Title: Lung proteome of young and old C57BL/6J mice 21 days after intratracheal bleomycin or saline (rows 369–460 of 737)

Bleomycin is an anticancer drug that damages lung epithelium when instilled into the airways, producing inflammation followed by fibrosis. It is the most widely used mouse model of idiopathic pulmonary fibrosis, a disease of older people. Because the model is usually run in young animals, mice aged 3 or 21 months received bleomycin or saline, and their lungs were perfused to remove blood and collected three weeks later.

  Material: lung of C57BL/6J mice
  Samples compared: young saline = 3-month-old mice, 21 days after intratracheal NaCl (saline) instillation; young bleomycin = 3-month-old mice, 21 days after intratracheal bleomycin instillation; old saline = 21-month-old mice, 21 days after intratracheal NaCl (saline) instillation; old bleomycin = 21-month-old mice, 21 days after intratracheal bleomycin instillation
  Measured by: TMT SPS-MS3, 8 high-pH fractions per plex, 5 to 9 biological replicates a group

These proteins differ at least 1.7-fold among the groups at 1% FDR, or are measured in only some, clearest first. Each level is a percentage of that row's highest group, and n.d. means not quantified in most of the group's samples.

{"Gene": "S100a8", "Accession": "P27005", "Protein name": "Protein S100-A8", "young saline": 77, "young bleomycin": 34, "old saline": 100, "old bleomycin": 42}
{"Gene": "Nqo1", "Accession": "Q64669", "Protein name": "NAD(P)H dehydrogenase [quinone] 1", "young saline": 76, "young bleomycin": 46, "old saline": 100, "old bleomycin": 50}
{"Gene": "Rps9", "Accession": "Q6ZWN5", "Protein name": "Small ribosomal subunit protein uS4", "young saline": 49, "young bleomycin": 100, "old saline": 44, "old bleomycin": 78}
{"Gene": "Ppbp", "Accession": "ENSMUSP00000031319.6", "Protein name": "pro-platelet basic protein", "young saline": 46, "young bleomycin": 30, "old saline": 100, "old bleomycin": 56}
{"Gene": "Sec24d", "Accession": "ENSMUSP00000035823.7", "Protein name": "Sec24 related gene family, member D (S. cerevisiae)", "young saline": 55, "young bleomycin": 100, "old saline": 55, "old bleomycin": 90}
{"Gene": "Rps26-ps1", "Accession": "ENSMUSP00000076447.4", "Protein name": "ribosomal protein S26, pseudogene 1", "young saline": 39, "young bleomycin": 100, "old saline": 48, "old bleomycin": 75}
{"Gene": "Ctdspl", "Accession": "P58465", "Protein name": "CTD small phosphatase-like protein", "young saline": 100, "young bleomycin": 55, "old saline": 96, "old bleomycin": 52}
{"Gene": "Rpl17", "Accession": "Q9CPR4", "Protein name": "Large ribosomal subunit protein uL22", "young saline": 40, "young bleomycin": 100, "old saline": 45, "old bleomycin": 72}
{"Gene": "Mcm4", "Accession": "P49717", "Protein name": "DNA replication licensing factor MCM4", "young saline": 52, "young bleomycin": 93, "old saline": 58, "old bleomycin": 100}
{"Gene": "Ppp1r14b", "Accession": "Q62084", "Protein name": "Protein phosphatase 1 regulatory subunit 14B", "young saline": 37, "young bleomycin": 62, "old saline": 57, "old bleomycin": 100}
{"Gene": "Efemp2", "Accession": "ENSMUSP00000064719.7", "Protein name": "epidermal growth factor-containing fibulin-like extracellular matrix protein 2", "young saline": 52, "young bleomycin": 100, "old saline": 55, "old bleomycin": 84}
{"Gene": "Rpl12", "Accession": "P35979", "Protein name": "Large ribosomal subunit protein uL11", "young saline": 41, "young bleomycin": 84, "old saline": 73, "old bleomycin": 100}
{"Gene": "Mlycd", "Accession": "Q99J39", "Protein name": "Malonyl-CoA decarboxylase, mitochondrial", "young saline": 100, "young bleomycin": 49, "old saline": 99, "old bleomycin": 64}
{"Gene": "Fhl2", "Accession": "O70433", "Protein name": "Four and a half LIM domains protein 2", "young saline": 66, "young bleomycin": 100, "old saline": 33, "old bleomycin": 84}
{"Gene": "Hmgcs2", "Accession": "P54869", "Protein name": "Hydroxymethylglutaryl-CoA synthase, mitochondrial", "young saline": 71, "young bleomycin": 45, "old saline": 100, "old bleomycin": 66}
{"Gene": "Ncf2", "Accession": "O70145", "Protein name": "Neutrophil cytosol factor 2", "young saline": 44, "young bleomycin": 84, "old saline": 54, "old bleomycin": 100}
{"Gene": "FAM120A", "Accession": "Q6A0A9", "Protein name": "Constitutive coactivator of PPAR-gamma-like protein 1", "young saline": 80, "young bleomycin": 100, "old saline": 48, "old bleomycin": 95}
{"Gene": "Apoa4", "Accession": "P06728", "Protein name": "Apolipoprotein A-IV", "young saline": 41, "young bleomycin": 65, "old saline": 51, "old bleomycin": 100}
{"Gene": "Ehd4", "Accession": "Q9EQP2", "Protein name": "EH domain-containing protein 4", "young saline": 100, "young bleomycin": 44, "old saline": 69, "old bleomycin": 44}
{"Gene": "Dpp4", "Accession": "P28843", "Protein name": "Dipeptidyl peptidase 4", "young saline": 100, "young bleomycin": 57, "old saline": 97, "old bleomycin": 60}
{"Gene": "Dnaja4", "Accession": "Q9JMC3", "Protein name": "DnaJ homolog subfamily A member 4", "young saline": 100, "young bleomycin": 37, "old saline": 57, "old bleomycin": 40}
{"Gene": "Ces2g", "Accession": "ENSMUSP00000049315.7", "Protein name": "carboxylesterase 2G", "young saline": 85, "young bleomycin": 55, "old saline": 100, "old bleomycin": 59}
{"Gene": "Ap3m1", "Accession": "Q9JKC8", "Protein name": "AP-3 complex subunit mu-1", "young saline": 71, "young bleomycin": 100, "old saline": 56, "old bleomycin": 87}
{"Gene": "Ptbp1", "Accession": "P17225", "Protein name": "Polypyrimidine tract-binding protein 1", "young saline": 100, "young bleomycin": 86, "old saline": 43, "old bleomycin": 85}
{"Gene": "Ca8", "Accession": "P28651", "Protein name": "Carbonic anhydrase-related protein", "young saline": 100, "young bleomycin": 52, "old saline": 97, "old bleomycin": 61}
{"Gene": "Cyp2s1", "Accession": "Q9DBX6", "Protein name": "Cytochrome P450 2S1", "young saline": 90, "young bleomycin": 55, "old saline": 100, "old bleomycin": 66}
{"Gene": "Efnb2", "Accession": "P52800", "Protein name": "Ephrin-B2", "young saline": 89, "young bleomycin": 47, "old saline": 100, "old bleomycin": 52}
{"Gene": "Rpl14", "Accession": "Q9CR57", "Protein name": "Large ribosomal subunit protein eL14", "young saline": 39, "young bleomycin": 100, "old saline": 42, "old bleomycin": 71}
{"Gene": "Cyp39a1", "Accession": "Q9JKJ9", "Protein name": "24-hydroxycholesterol 7-alpha-hydroxylase", "young saline": 100, "young bleomycin": 45, "old saline": 89, "old bleomycin": 48}
{"Gene": "Vsnl1", "Accession": "P62761", "Protein name": "Visinin-like protein 1", "young saline": 100, "young bleomycin": 65, "old saline": 82, "old bleomycin": 50}
{"Gene": "Acsl1", "Accession": "P41216", "Protein name": "Long-chain-fatty-acid--CoA ligase 1", "young saline": 100, "young bleomycin": 49, "old saline": 91, "old bleomycin": 50}
{"Gene": "Psat1", "Accession": "Q99K85", "Protein name": "Phosphoserine aminotransferase", "young saline": 50, "young bleomycin": 100, "old saline": 64, "old bleomycin": 99}
{"Gene": "Ahsg", "Accession": "P29699", "Protein name": "Alpha-2-HS-glycoprotein", "young saline": 44, "young bleomycin": 96, "old saline": 57, "old bleomycin": 100}
{"Gene": "Golm1", "Accession": "Q91XA2", "Protein name": "Golgi membrane protein 1", "young saline": 53, "young bleomycin": 100, "old saline": 58, "old bleomycin": 96}
{"Gene": "Gstp1", "Accession": "ENSMUSP00000138073.1", "Protein name": "glutathione S-transferase, pi 1", "young saline": 96, "young bleomycin": 50, "old saline": 100, "old bleomycin": 57}
{"Gene": "Tsc22d1", "Accession": "ENSMUSP00000099140.2", "Protein name": "TSC22 domain family, member 1", "young saline": 95, "young bleomycin": 48, "old saline": 100, "old bleomycin": 54}
{"Gene": "Hadh", "Accession": "Q61425", "Protein name": "Hydroxyacyl-coenzyme A dehydrogenase, mitochondrial", "young saline": 100, "young bleomycin": 50, "old saline": 88, "old bleomycin": 59}
{"Gene": "Zbp1", "Accession": "ENSMUSP00000029018.7", "Protein name": "Z-DNA binding protein 1", "young saline": 39, "young bleomycin": 85, "old saline": 53, "old bleomycin": 100}
{"Gene": "Fgb", "Accession": "Q8K0E8", "Protein name": "Fibrinogen beta chain", "young saline": 39, "young bleomycin": 84, "old saline": 50, "old bleomycin": 100}
{"Gene": "Acp2", "Accession": "P24638", "Protein name": "Lysosomal acid phosphatase", "young saline": 61, "young bleomycin": 100, "old saline": 57, "old bleomycin": 100}
{"Gene": "Stx11", "Accession": "ENSMUSP00000046243.5", "Protein name": "syntaxin 11", "young saline": 100, "young bleomycin": 43, "old saline": 85, "old bleomycin": 61}
{"Gene": "Pycard", "Accession": "Q9EPB4", "Protein name": "Apoptosis-associated speck-like protein containing a CARD", "young saline": 54, "young bleomycin": 100, "old saline": 64, "old bleomycin": 98}
{"Gene": "S100a9", "Accession": "P31725", "Protein name": "Protein S100-A9", "young saline": 78, "young bleomycin": 38, "old saline": 100, "old bleomycin": 45}
{"Gene": "Cyth3", "Accession": "O08967", "Protein name": "Cytohesin-3", "young saline": 100, "young bleomycin": 56, "old saline": 96, "old bleomycin": 63}
{"Gene": "Plod3", "Accession": "Q9R0E1", "Protein name": "Multifunctional procollagen lysine hydroxylase and glycosyltransferase LH3", "young saline": 59, "young bleomycin": 100, "old saline": 57, "old bleomycin": 91}
{"Gene": "Abca8b", "Accession": "Q8K440", "Protein name": "ABC-type organic anion transporter ABCA8B", "young saline": 100, "young bleomycin": 56, "old saline": 92, "old bleomycin": 59}
{"Gene": "Fgf1", "Accession": "P61148", "Protein name": "Fibroblast growth factor 1", "young saline": 100, "young bleomycin": 55, "old saline": 90, "old bleomycin": 51}
{"Gene": "Hist1h2af", "Accession": "Q8CGP5", "Protein name": "Histone H2A type 1-F", "young saline": 39, "young bleomycin": 95, "old saline": 40, "old bleomycin": 100}
{"Gene": "Itga2b", "Accession": "Q9QUM0", "Protein name": "Integrin alpha-IIb", "young saline": 45, "young bleomycin": 43, "old saline": 100, "old bleomycin": 66}
{"Gene": "Eif2s2", "Accession": "Q99L45", "Protein name": "Eukaryotic translation initiation factor 2 subunit 2", "young saline": 87, "young bleomycin": 99, "old saline": 47, "old bleomycin": 100}
{"Gene": "Cd248", "Accession": "Q91V98", "Protein name": "Endosialin", "young saline": 46, "young bleomycin": 100, "old saline": 39, "old bleomycin": 65}
{"Gene": "Clu", "Accession": "Q06890", "Protein name": "Clusterin", "young saline": 47, "young bleomycin": 79, "old saline": 52, "old bleomycin": 100}
{"Gene": "Rpl3", "Accession": "P27659", "Protein name": "Large ribosomal subunit protein uL3", "young saline": 44, "young bleomycin": 100, "old saline": 44, "old bleomycin": 74}
{"Gene": "Rps24", "Accession": "P62849", "Protein name": "Small ribosomal subunit protein eS24", "young saline": 47, "young bleomycin": 100, "old saline": 39, "old bleomycin": 66}
{"Gene": "Calcoco1", "Accession": "Q8CGU1", "Protein name": "Calcium-binding and coiled-coil domain-containing protein 1", "young saline": 75, "young bleomycin": 47, "old saline": 100, "old bleomycin": 62}
{"Gene": "Kank4", "Accession": "Q6P9J5", "Protein name": "KN motif and ankyrin repeat domain-containing protein 4", "young saline": 88, "young bleomycin": 54, "old saline": 100, "old bleomycin": 56}
{"Gene": "Agt", "Accession": "ENSMUSP00000066488.6", "Protein name": "angiotensinogen (serpin peptidase inhibitor, clade A, member 8)", "young saline": 43, "young bleomycin": 82, "old saline": 58, "old bleomycin": 100}
{"Gene": "Rpl35a", "Accession": "O55142", "Protein name": "Large ribosomal subunit protein eL33", "young saline": 40, "young bleomycin": 100, "old saline": 48, "old bleomycin": 84}
{"Gene": "Gm2a", "Accession": "Q60648", "Protein name": "Ganglioside GM2 activator", "young saline": 57, "young bleomycin": 94, "old saline": 71, "old bleomycin": 100}
{"Gene": "Dhdh", "Accession": "Q9DBB8", "Protein name": "Trans-1,2-dihydrobenzene-1,2-diol dehydrogenase", "young saline": 93, "young bleomycin": 57, "old saline": 100, "old bleomycin": 64}
{"Gene": "Plekho2", "Accession": "Q8K124", "Protein name": "Pleckstrin homology domain-containing family O member 2", "young saline": 60, "young bleomycin": 100, "old saline": 56, "old bleomycin": 96}
{"Gene": "Gstt1", "Accession": "Q64471", "Protein name": "Glutathione S-transferase theta-1", "young saline": 90, "young bleomycin": 58, "old saline": 100, "old bleomycin": 58}
{"Gene": "Acat1", "Accession": "Q8QZT1", "Protein name": "Acetyl-CoA acetyltransferase, mitochondrial", "young saline": 86, "young bleomycin": 56, "old saline": 100, "old bleomycin": 58}
{"Gene": "Ckmt1", "Accession": "P30275", "Protein name": "Creatine kinase U-type, mitochondrial", "young saline": 54, "young bleomycin": 93, "old saline": 54, "old bleomycin": 100}
{"Gene": "Mpp2", "Accession": "Q9WV34", "Protein name": "MAGUK p55 subfamily member 2", "young saline": 100, "young bleomycin": 75, "old saline": 75, "old bleomycin": 57}
{"Gene": "Rpl28", "Accession": "P41105", "Protein name": "Large ribosomal subunit protein eL28", "young saline": 41, "young bleomycin": 100, "old saline": 49, "old bleomycin": 68}
{"Gene": "Aldh3a1", "Accession": "P47739", "Protein name": "Aldehyde dehydrogenase, dimeric NADP-preferring", "young saline": 100, "young bleomycin": 32, "old saline": 97, "old bleomycin": 38}
{"Gene": "Rpl13a", "Accession": "P19253", "Protein name": "Large ribosomal subunit protein uL13", "young saline": 56, "young bleomycin": 100, "old saline": 51, "old bleomycin": 84}
{"Gene": "Mcm7", "Accession": "Q61881", "Protein name": "DNA replication licensing factor MCM7", "young saline": 53, "young bleomycin": 91, "old saline": 52, "old bleomycin": 100}
{"Gene": "Faah", "Accession": "O08914", "Protein name": "Fatty-acid amide hydrolase 1", "young saline": 100, "young bleomycin": 52, "old saline": 99, "old bleomycin": 60}
{"Gene": "Ssb", "Accession": "P32067", "Protein name": "Lupus La protein homolog", "young saline": 100, "young bleomycin": 84, "old saline": 40, "old bleomycin": 82}
{"Gene": "Dcn", "Accession": "P28654", "Protein name": "Decorin", "young saline": 70, "young bleomycin": 41, "old saline": 100, "old bleomycin": 46}
{"Gene": "Tbxas1", "Accession": "P36423", "Protein name": "Thromboxane-A synthase", "young saline": 51, "young bleomycin": 83, "old saline": 58, "old bleomycin": 100}
{"Gene": "Sgcb", "Accession": "P82349", "Protein name": "Beta-sarcoglycan", "young saline": 100, "young bleomycin": 47, "old saline": 92, "old bleomycin": 53}
{"Gene": "Prcp", "Accession": "Q7TMR0", "Protein name": "Lysosomal Pro-X carboxypeptidase", "young saline": 57, "young bleomycin": 100, "old saline": 57, "old bleomycin": 97}
{"Gene": "Rpl35", "Accession": "Q6ZWV7", "Protein name": "Large ribosomal subunit protein uL29", "young saline": 49, "young bleomycin": 78, "old saline": 43, "old bleomycin": 100}
{"Gene": "Cldn5", "Accession": "O54942", "Protein name": "Claudin-5", "young saline": 100, "young bleomycin": 48, "old saline": 91, "old bleomycin": 45}
{"Gene": "Ifit3", "Accession": "Q64345", "Protein name": "Interferon-induced protein with tetratricopeptide repeats 3", "young saline": 55, "young bleomycin": 86, "old saline": 69, "old bleomycin": 100}
{"Gene": "Fzd1", "Accession": "O70421", "Protein name": "Frizzled-1", "young saline": 54, "young bleomycin": 100, "old saline": 49, "old bleomycin": 81}
{"Gene": "Gpm6b", "Accession": "ENSMUSP00000107846.2", "Protein name": "glycoprotein m6b", "young saline": 98, "young bleomycin": 58, "old saline": 100, "old bleomycin": 56}
{"Gene": "Srsf7", "Accession": "Q8BL97", "Protein name": "Serine/arginine-rich splicing factor 7", "young saline": 71, "young bleomycin": 100, "old saline": 46, "old bleomycin": 88}
{"Gene": "Acadl", "Accession": "ENSMUSP00000027153.5", "Protein name": "acyl-Coenzyme A dehydrogenase, long-chain", "young saline": 100, "young bleomycin": 58, "old saline": 94, "old bleomycin": 66}
{"Gene": "Fabp3", "Accession": "P11404", "Protein name": "Fatty acid-binding protein, heart", "young saline": 100, "young bleomycin": 30, "old saline": 84, "old bleomycin": 36}
{"Gene": "Eef1a1", "Accession": "P10126", "Protein name": "Elongation factor 1-alpha 1", "young saline": 100, "young bleomycin": 96, "old saline": 43, "old bleomycin": 96}
{"Gene": "Eif3c", "Accession": "Q8R1B4", "Protein name": "Eukaryotic translation initiation factor 3 subunit C", "young saline": 100, "young bleomycin": 99, "old saline": 53, "old bleomycin": 94}
{"Gene": "Fermt2", "Accession": "Q8CIB5", "Protein name": "Fermitin family homolog 2", "young saline": 100, "young bleomycin": 34, "old saline": 34, "old bleomycin": 41}
{"Gene": "Pglyrp1", "Accession": "O88593", "Protein name": "Peptidoglycan recognition protein 1", "young saline": 78, "young bleomycin": 39, "old saline": 100, "old bleomycin": 59}
{"Gene": "Oas1a", "Accession": "P11928", "Protein name": "2'-5'-oligoadenylate synthase 1A", "young saline": 49, "young bleomycin": 82, "old saline": 41, "old bleomycin": 100}
{"Gene": "Rpl18a", "Accession": "P62717", "Protein name": "Large ribosomal subunit protein eL20", "young saline": 41, "young bleomycin": 100, "old saline": 43, "old bleomycin": 72}
{"Gene": "Slc1a4", "Accession": "O35874", "Protein name": "Neutral amino acid transporter A", "young saline": 81, "young bleomycin": 55, "old saline": 100, "old bleomycin": 59}
{"Gene": "Wdr54", "Accession": "Q9R0D8", "Protein name": "WD repeat-containing protein 54", "young saline": 78, "young bleomycin": 53, "old saline": 100, "old bleomycin": 61}
{"Gene": "Rpl21", "Accession": "O09167", "Protein name": "Large ribosomal subunit protein eL21", "young saline": 47, "young bleomycin": 100, "old saline": 53, "old bleomycin": 82}